Choline phospholipids and sphingolipids in entorhinal and visual cortex of aged APOE3/3, APOE3/4 and APOE4/4 mice

Male APOE targeted-replacement mice expressing human APOE3/3, APOE3/4 or APOE4/4 were aged to 14-15 months. Entorhinal cortex and primary visual cortex were dissected, extracted with MTBE/methanol and measured by targeted multiple-reaction monitoring in reverse-phase positive mode, which covers phosphatidylcholines, sphingomyelins, ceramides and hexosylceramides. APOE4 is the strongest genetic risk factor for late-onset Alzheimer's disease, and the entorhinal cortex is among the earliest regions affected.

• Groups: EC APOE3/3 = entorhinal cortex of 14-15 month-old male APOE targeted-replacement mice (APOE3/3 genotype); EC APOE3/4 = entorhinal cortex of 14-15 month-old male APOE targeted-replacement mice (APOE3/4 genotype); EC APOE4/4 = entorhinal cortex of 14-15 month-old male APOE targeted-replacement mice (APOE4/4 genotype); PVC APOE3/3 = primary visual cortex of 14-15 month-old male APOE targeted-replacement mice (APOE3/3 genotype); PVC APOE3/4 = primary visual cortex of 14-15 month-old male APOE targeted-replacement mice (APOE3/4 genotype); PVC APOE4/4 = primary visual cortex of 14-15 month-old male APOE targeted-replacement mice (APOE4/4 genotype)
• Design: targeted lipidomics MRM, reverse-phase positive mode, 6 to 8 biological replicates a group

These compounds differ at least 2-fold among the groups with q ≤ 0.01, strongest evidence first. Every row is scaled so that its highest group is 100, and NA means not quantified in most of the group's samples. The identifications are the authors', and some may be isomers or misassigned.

molecule	EC APOE3/3	EC APOE3/4	EC APOE4/4	PVC APOE3/3	PVC APOE3/4	PVC APOE4/4
SM with a 26:1 acyl chain	30	36	41	100	97	73
HexCer with a 26:0 acyl chain	30	33	61	80	100	89
Cer with a 22:1 acyl chain	33	34	43	94	100	70
HexCer with a 20:1 acyl chain	34	32	50	91	98	100
HexCer with a 26:1 acyl chain	36	35	54	89	100	97
HexCer with a 24:1 acyl chain	38	38	53	94	94	100
HexCer with a 22:1 acyl chain	36	33	51	89	95	100
HexCer with a 24:0 acyl chain	38	41	65	84	100	97
HexCer with a 16:0 acyl chain	32	36	100	93	85	97
SM with a 26:0 acyl chain	38	47	53	99	100	76
HexCer with a 22:0 acyl chain	40	41	63	91	96	100
HexCer with a 20:0 acyl chain	39	41	64	86	100	95
SM 22:1;O2	33	37	48	90	100	90
SM 22:0;O2	40	40	51	90	100	78
LPC 20:4	67	100	88	60	62	47

Hexosylceramides, which in brain are mostly myelin galactosylceramide, and very-long-chain sphingomyelins are about two- to threefold higher in visual cortex than in entorhinal cortex in APOE3/3 and APOE3/4 mice, and less so in APOE4/4 mice. Differences in white-matter content between the dissections may contribute to this. Within entorhinal cortex, hexosylceramides are higher in APOE4/4 mice than in APOE3/3 mice, most strongly the 16:0 species, while LPC 20:4 is higher in entorhinal than in visual cortex.